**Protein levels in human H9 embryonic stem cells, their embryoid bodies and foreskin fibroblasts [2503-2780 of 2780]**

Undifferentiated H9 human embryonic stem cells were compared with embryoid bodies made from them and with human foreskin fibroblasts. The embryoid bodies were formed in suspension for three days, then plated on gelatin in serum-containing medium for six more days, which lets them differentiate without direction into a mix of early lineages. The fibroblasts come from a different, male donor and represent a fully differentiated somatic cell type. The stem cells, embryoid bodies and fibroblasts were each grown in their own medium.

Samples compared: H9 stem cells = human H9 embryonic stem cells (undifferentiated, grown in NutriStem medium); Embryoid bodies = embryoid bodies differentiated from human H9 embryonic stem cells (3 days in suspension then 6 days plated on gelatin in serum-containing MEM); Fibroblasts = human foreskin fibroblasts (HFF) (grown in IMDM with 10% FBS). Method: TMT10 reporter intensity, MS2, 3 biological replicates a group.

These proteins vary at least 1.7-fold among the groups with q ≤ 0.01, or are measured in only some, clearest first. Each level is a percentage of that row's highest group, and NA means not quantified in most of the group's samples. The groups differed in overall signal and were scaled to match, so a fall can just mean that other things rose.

symbol	name	H9 stem cells	Embryoid bodies	Fibroblasts
KLHL21	Kelch-like protein 21	46	40	100
ALDH8A1	2-aminomuconic semialdehyde dehydrogenase	40	51	100
ZBTB9	Zinc finger and BTB domain-containing protein 9	100	84	53
TPD52L1	Tumor protein D53	64	100	56
STX7	Syntaxin-7	55	82	100
KCNN2	Small conductance calcium-activated potassium channel protein 2	100	56	62
MPV17	Mitochondrial inner membrane protein Mpv17	57	72	100
SNX25	Sorting nexin-25	50	60	100
GAS1	Growth arrest-specific protein 1	49	100	57
ZBTB48	Zinc finger and BTB domain-containing protein 48	100	75	42
CA13	Carbonic anhydrase 13	46	59	100
PAX2	Paired box protein Pax-2	42	100	68
SLC49A4	Solute carrier family 49 member 4	43	56	100
FAM83B	Protein FAM83B	80	100	57
ZNF281	Zinc finger protein 281	100	60	48
MCRIP2	MAPK regulated corepressor interacting protein 2	100	47	59
SNRPF	Small nuclear ribonucleoprotein F	100	86	57
FAM20C/FAM20A	Extracellular serine/threonine protein kinase FAM20C	52	48	100
C9orf72	Guanine nucleotide exchange factor C9orf72	88	100	54
PROCR	Endothelial protein C receptor	42	50	100
OSTM1	Osteopetrosis-associated transmembrane protein 1	52	61	100
ASH2L	Set1/Ash2 histone methyltransferase complex subunit ASH2	83	100	55
EPDR1	Mammalian ependymin-related protein 1	54	68	100
PET100	Protein PET100 homolog, mitochondrial	100	93	55
SDK1	Protein sidekick-1	53	100	91
TMEM165	Putative divalent cation/proton antiporter TMEM165	79	55	100
PDPN	Podoplanin	100	31	NA
SLC25A21	Mitochondrial 2-oxodicarboxylate carrier	100	81	50
FOXG1	Forkhead box protein G1	42	100	44
TEAD1	Transcriptional enhancer factor TEF-1	58	87	100
GALK2	N-acetylgalactosamine kinase	57	82	100
SSX2IP	Afadin- and alpha-actinin-binding protein	49	61	100
TTC39B	Tetratricopeptide repeat protein 39B	100	52	87
PDE10A	cAMP and cAMP-inhibited cGMP 3',5'-cyclic phosphodiesterase 10A	47	100	84
ARSK	Arylsulfatase K	61	100	53
CDH20	Cadherin-20	53	100	66
PTPRM	Receptor-type tyrosine-protein phosphatase mu	52	87	100
NKIRAS1	NF-kappa-B inhibitor-interacting Ras-like protein 1	55	55	100
OCIAD2	OCIA domain-containing protein 2	100	83	55
MAML2	Mastermind-like protein 2	42	63	100
ARHGAP31	Rho GTPase-activating protein 31	49	50	100
MSMO1	Methylsterol monooxygenase 1	100	70	55
MGAT2	Alpha-1,6-mannosyl-glycoprotein 2-beta-N-acetylglucosaminyltransferase	43	49	100
OSCP1	Protein OSCP1	51	93	100
ING5	Inhibitor of growth protein 5	100	98	52
TCEAL3/TCEAL6	Transcription elongation factor A protein-like 3	48	84	100
ITPRIP	Inositol 1,4,5-trisphosphate receptor-interacting protein	80	57	100
PTX3	Pentraxin-related protein PTX3	53	99	100
PXMP4	Peroxisomal membrane protein 4	100	96	55
BRMS1	Breast cancer metastasis-suppressor 1	100	88	55
RNASET2	Ribonuclease T2	52	100	62
FOXP1	Forkhead box protein P1	54	100	79
APOOL	MICOS complex subunit MIC27	52	51	100
A0A1W2PRW1		100	51	54
SPARCL1	SPARC-like protein 1	64	49	100
EDEM2	ER degradation-enhancing alpha-mannosidase-like protein 2	65	56	100
UBE2E1	Ubiquitin-conjugating enzyme E2 E1	100	86	57
H3-7	Histone H3-7	52	100	53
CPM	Carboxypeptidase M	54	80	100
CUEDC1	CUE domain-containing protein 1	46	81	100
CTDSP1	Carboxy-terminal domain RNA polymerase II polypeptide A small phosphatase 1	50	79	100
RANBP17	Ran-binding protein 17	74	100	50
VWF	von Willebrand factor	53	77	100
RYBP	RING1 and YY1-binding protein	98	100	57
VRK3	Serine/threonine-protein kinase VRK3	80	100	58
PPP2R5B	Serine/threonine-protein phosphatase 2A 56 kDa regulatory subunit beta isoform	39	59	100
PPFIA4	Liprin-alpha-4	55	55	100
CAMKK1	Calcium/calmodulin-dependent protein kinase kinase 1	61	52	100
RELL1	RELT-like protein 1	57	68	100
UCK1	Uridine-cytidine kinase 1	51	55	100
NAPB	Beta-soluble NSF attachment protein	100	86	56
ABHD2	Monoacylglycerol lipase ABHD2	56	60	100
ZNF865	Zinc finger protein 865	59	57	100
SFT2D2	Vesicle transport protein SFT2B	56	58	100
FAAH	Fatty-acid amide hydrolase 1	100	74	51
TRDMT1	tRNA (cytosine(38)-C(5))-methyltransferase	100	88	56
TNK2	Activated CDC42 kinase 1	57	56	100
PTS	6-pyruvoyl tetrahydrobiopterin synthase	54	63	100
SCARB1	Scavenger receptor class B member 1	50	46	100
ABHD5	1-acylglycerol-3-phosphate O-acyltransferase ABHD5	60	53	100
ZNF800	Zinc finger protein 800	51	80	100
PCGF2	Polycomb group RING finger protein 2	100	85	53
ZSWIM7	Zinc finger SWIM domain-containing protein 7	100	99	53
MIEN1	Migration and invasion enhancer 1	55	91	100
BTBD17	BTB/POZ domain-containing protein 17	48	100	55
SLC39A13	Zinc transporter ZIP13	35	43	100
PPP1R14B	Protein phosphatase 1 regulatory subunit 14B	56	53	100
CLEC11A	C-type lectin domain family 11 member A	35	61	100
FCGRT	IgG receptor FcRn large subunit p51	50	48	100
THTPA	Thiamine-triphosphatase	54	59	100
PROSER2	Proline and serine-rich protein 2	100	74	54
TFEB	Transcription factor EB	56	73	100
JAM2	Junctional adhesion molecule B	52	100	63
RIPOR2	Rho family-interacting cell polarization regulator 2	100	57	70
GLB1L	Beta-galactosidase-1-like protein	48	100	90
MTMR6	Phosphatidylinositol-3,5-bisphosphate 3-phosphatase MTMR6	55	68	100
SLC43A2	Large neutral amino acids transporter small subunit 4	100	57	77
FOXJ2	Forkhead box protein J2	56	77	100
TPST2	Protein-tyrosine sulfotransferase 2	90	56	100
ABCA2	ATP-binding cassette sub-family A member 2	54	77	100
GFRA2	GDNF family receptor alpha-2	44	100	57
RPS6KA2	Ribosomal protein S6 kinase alpha-2	69	100	51
FEZ1	Fasciculation and elongation protein zeta-1	100	57	67
KMT2C	Histone-lysine N-methyltransferase 2C	57	70	100
FZD8	Frizzled-8	87	100	45
PCSK9	Proprotein convertase subtilisin/kexin type 9	100	48	49
AR	Androgen receptor	41	47	100
NUFIP1	FMR1-interacting protein NUFIP1	100	64	57
RETREG2	Reticulophagy regulator 2	51	61	100
GORASP1	Golgi reassembly-stacking protein 1	57	62	100
GALNT10	Polypeptide N-acetylgalactosaminyltransferase 10	58	56	100
ESCO1	N-acetyltransferase ESCO1	85	100	56
TSPAN6	Tetraspanin-6	100	91	58
PRAG1	Inactive tyrosine-protein kinase PRAG1	57	63	100
CHRM2	Muscarinic acetylcholine receptor M2	35	54	100
DIPK1A	Divergent protein kinase domain 1A	55	57	100
CNNM3	Metal transporter CNNM3	58	64	100
PNPLA4	Patatin-like phospholipase domain-containing protein 4	54	87	100
ANKS3	Ankyrin repeat and SAM domain-containing protein 3	56	61	100
BBS5	BBSome complex member BBS5	55	100	93
HECW1	E3 ubiquitin-protein ligase HECW1	66	53	100
BTBD8	BTB/POZ domain-containing protein 8	45	72	100
DDX11L8	Putative ATP-dependent DNA helicase DDX11-like protein 8	100	69	57
MED30	Mediator of RNA polymerase II transcription subunit 30	75	100	56
ELL2	RNA polymerase II elongation factor ELL2	59	54	100
MEA1	Male-enhanced antigen 1	100	52	60
TYRO3	Tyrosine-protein kinase receptor TYRO3	100	68	55
FAM234B	Protein FAM234B	100	86	51
RWDD3	RWD domain-containing protein 3	81	100	57
H2BC19P/H2BC20P	Putative histone H2B type 2-D	81	100	56
NHSL2	NHS-like protein 2	86	100	50
PRR14	Proline-rich protein 14	40	68	100
MANEA	Glycoprotein endo-alpha-1,2-mannosidase	100	91	55
SDHAF3	Succinate dehydrogenase assembly factor 3, mitochondrial	100	66	57
TANGO2	Transport and Golgi organization protein 2 homolog	55	56	100
ABI1	Abl interactor 1	63	57	100
ABTB3	Ankyrin repeat- and BTB/POZ domain-containing protein 3	62	100	57
PPP3CC	Serine/threonine-protein phosphatase 2B catalytic subunit gamma isoform	56	72	100
GAS7	Growth arrest-specific protein 7	97	100	56
IGFBP6	Insulin-like growth factor-binding protein 6	62	49	100
NRSN2	Neurensin-2	69	54	100
TMEM102	Transmembrane protein 102	93	100	54
ZNF286A	Zinc finger protein 286A	86	100	56
TPGS1	Tubulin polyglutamylase complex subunit 1	88	100	42
SSNA1	Microtubule nucleation factor SSNA1	100	57	89
PRKD3	Serine/threonine-protein kinase D3	84	100	56
SH3GL3	Endophilin-A3	100	70	58
CRISPLD1	Cysteine-rich secretory protein LCCL domain-containing 1	100	86	38
LBH	Protein LBH	55	54	100
EPM2AIP1	EPM2A-interacting protein 1	58	99	100
DYNC2LI1	Cytoplasmic dynein 2 light intermediate chain 1	54	100	51
GRPR	Gastrin-releasing peptide receptor	87	56	100
ZGRF1	5'-3' DNA helicase ZGRF1	100	71	57
VAMP4	Vesicle-associated membrane protein 4	55	70	100
PLA2G15	Lysosomal phospholipase A and acyltransferase	52	64	100
MARCHF7	E3 ubiquitin-protein ligase MARCHF7	96	57	100
RAB27A	Ras-related protein Rab-27A	58	61	100
PANX1	Pannexin-1	77	54	100
POTEI	POTE ankyrin domain family member I	53	63	100
SORCS1	VPS10 domain-containing receptor SorCS1	57	100	77
MAFF	Transcription factor MafF	46	60	100
HCFC2	Host cell factor 2	74	55	100
NDFIP2	NEDD4 family-interacting protein 2	57	61	100
CMTR2	Cap-specific mRNA (nucleoside-2'-O-)-methyltransferase 2	56	74	100
GPS2	G protein pathway suppressor 2	81	100	58
RIMS2	Regulating synaptic membrane exocytosis 2	100	56	47
BTBD9	BTB/POZ domain-containing protein 9	48	50	100
TAB3	TGF-beta-activated kinase 1 and MAP3K7-binding protein 3	48	61	100
EXO1	Exonuclease 1	100	85	54
CEBPG	CCAAT/enhancer-binding protein gamma	100	96	57
SOX4	Transcription factor SOX-4	75	100	50
MERTK	Tyrosine-protein kinase Mer	100	85	54
SPATA2L	Spermatogenesis-associated protein 2-like protein	53	68	100
AP1AR	AP-1 complex-associated regulatory protein	66	100	52
TIMM17A	Mitochondrial import inner membrane translocase subunit Tim17-A	72	38	100
MLLT11	Protein AF1q	100	62	57
PDE7A	High affinity 3',5'-cyclic-AMP phosphodiesterase 7A	53	100	68
PPIP5K1	Inositol hexakisphosphate and diphosphoinositol-pentakisphosphate kinase 1	53	65	100
MCTS2	Malignant T-cell-amplified sequence 2	95	100	53
ARHGAP8	Rho GTPase-activating protein 8	46	52	100
ZNF66	Zinc finger protein 66	100	71	57
LCA5	Lebercilin	100	71	42
MT1H	Metallothionein-1H	100	96	54
RELN	Reelin	54	100	76
TFAP2A	Transcription factor AP-2-alpha	49	74	100
KLHDC3	Kelch domain-containing protein 3	100	69	52
RIOX1	Ribosomal oxygenase 1	80	100	57
IFFO2	Intermediate filament family orphan 2	54	60	100
IFT20	Intraflagellar transport protein 20 homolog	56	74	100
CLK2	Dual specificity protein kinase CLK2	100	81	58
GDPGP1	GDP-D-glucose phosphorylase 1	51	55	100
STARD3	StAR-related lipid transfer protein 3	49	55	100
HPD	4-hydroxyphenylpyruvate dioxygenase	49	57	100
SLC35E1	Solute carrier family 35 member E1	49	58	100
FIGNL2	Fidgetin-like protein 2	51	100	45
EEF1AKMT2	EEF1A lysine methyltransferase 2	57	68	100
POLR3K	DNA-directed RNA polymerase III subunit RPC10	100	81	57
URGCP	Up-regulator of cell proliferation	65	56	100
CLTCL1	Clathrin heavy chain 2	64	56	100
CTU1	Cytoplasmic tRNA 2-thiolation protein 1	100	80	55
EEIG1	Early estrogen-induced gene 1 protein	84	51	100
ZNF737	Zinc finger protein 737	100	82	52
TNFRSF10A	Tumor necrosis factor receptor superfamily member 10A	100	57	48
COX7C	Cytochrome c oxidase subunit 7C, mitochondrial	69	100	46
ATXN1L	Ataxin-1-like	58	65	100
MEST	Mesoderm-specific transcript homolog protein	63	100	56
FAM111A	Serine protease FAM111A	60	55	100
CNKSR2	Connector enhancer of kinase suppressor of ras 2	100	75	56
SKP2	S-phase kinase-associated protein 2	100	70	57
ORC5	Origin recognition complex subunit 5	100	81	56
GPR180	Integral membrane protein GPR180	70	52	100
SNCAIP	Synphilin-1	54	52	100
ANKRD16	Ankyrin repeat domain-containing protein 16	56	59	100
SLC39A7	Zinc transporter SLC39A7	63	57	100
TMEM127	Transmembrane protein 127	100	84	56
MT1F	Metallothionein-1F	78	57	100
NACC2	Nucleus accumbens-associated protein 2	58	79	100
ARHGEF28	Rho guanine nucleotide exchange factor 28	48	53	100
CERS1	Ceramide synthase 1	77	100	46
TRPC4	Short transient receptor potential channel 4	54	100	71
CACFD1	Calcium channel flower homolog	69	100	51
KRIT1	Krev interaction trapped protein 1	57	72	100
GBF1	Golgi-specific brefeldin A-resistance guanine nucleotide exchange factor 1	54	65	100
TCEAL8	Transcription elongation factor A protein-like 8	100	59	53
HNRNPA2B1	Heterogeneous nuclear ribonucleoproteins A2/B1	99	100	56
SPATA18	Mitochondria-eating protein	56	58	100
TSR2	Pre-rRNA-processing protein TSR2 homolog	69	57	100
ZNHIT3	Zinc finger HIT domain-containing protein 3	100	62	55
RAP1GAP	Rap1 GTPase-activating protein 1	100	75	56
RFWD3	E3 ubiquitin-protein ligase RFWD3	100	57	62
NFKB2	Nuclear factor NF-kappa-B p100 subunit	45	98	100
CTF1	Cardiotrophin-1	57	71	100
SYN2	Synapsin-2	100	63	45
CDKN2A	Cyclin-dependent kinase inhibitor 2A	44	60	100
TNFRSF1A	Tumor necrosis factor receptor superfamily member 1A	60	57	100
CRIPTO/CRIPTO3	Protein Cripto	100	53	68
POU3F1	POU domain, class 3, transcription factor 1	100	71	56
DLC1	Rho GTPase-activating protein 7	48	68	100
MON1A	Vacuolar fusion protein MON1 homolog A	100	60	51
ALG14	UDP-N-acetylglucosamine transferase subunit ALG14	57	68	100
FCSK	L-fucose kinase	75	100	56
ADCY9	Adenylate cyclase type 9	57	57	100
SOX15	Transcription factor SOX-15	81	100	51
TSHZ3	Teashirt homolog 3	53	56	100
PRMT2	Protein arginine N-methyltransferase 2	53	100	60
REPIN1	DNA-binding protein REPIN1	66	100	45
C12orf57	Protein C10	56	62	100
RIN3	Ras and Rab interactor 3	58	56	100
DUSP7	Dual specificity protein phosphatase 7	63	55	100
TECPR1	Tectonin beta-propeller repeat-containing protein 1	57	93	100
PMAIP1	Phorbol-12-myristate-13-acetate-induced protein 1	100	57	51
SLC31A1	High affinity copper uptake protein 1	71	57	100
DGCR6/DGCR6L	Protein DGCR6	100	63	56
MSANTD4	Myb/SANT-like DNA-binding domain-containing protein 4	56	72	100
UBE2D1/UBE2D4	Ubiquitin-conjugating enzyme E2 D1	82	100	58
MMRN1	Multimerin-1	54	100	79
TM7SF2	Delta(14)-sterol reductase TM7SF2	76	100	55
TRIM32	E3 ubiquitin-protein ligase TRIM32	53	51	100
MSANTD3	Myb/SANT-like DNA-binding domain-containing protein 3	55	65	100
RTN4R	Reticulon-4 receptor	100	87	55
TMEM200A	Transmembrane protein 200A	68	57	100
RCOR3	REST corepressor 3	56	100	68
AGFG2	Arf-GAP domain and FG repeat-containing protein 2	100	54	93
ICAM3	Intercellular adhesion molecule 3	100	56	61
DCAF12L1	DDB1- and CUL4-associated factor 12-like protein 1	100	77	53
PECR	Peroxisomal trans-2-enoyl-CoA reductase	78	100	56
NCBP3	Nuclear cap-binding protein subunit 3	54	64	100
PABPC4L	Polyadenylate-binding protein 4-like	76	49	100
OXSM	3-oxoacyl-[acyl-carrier-protein] synthase, mitochondrial	56	66	100
NT5DC3	5'-nucleotidase domain-containing protein 3	53	58	100
ZNF302	Zinc finger protein 302	88	100	53
SRPX	Sushi repeat-containing protein SRPX	56	91	100
DENND4A	C-myc promoter-binding protein	57	92	100
PTPN18	Tyrosine-protein phosphatase non-receptor type 18	59	57	100
HNMT	Histamine N-methyltransferase	56	100	74
PACC1	Proton-activated chloride channel	57	100	58
AP5S1	AP-5 complex subunit sigma-1	56	64	100
ALDH1A2	Retinal dehydrogenase 2	58	100	65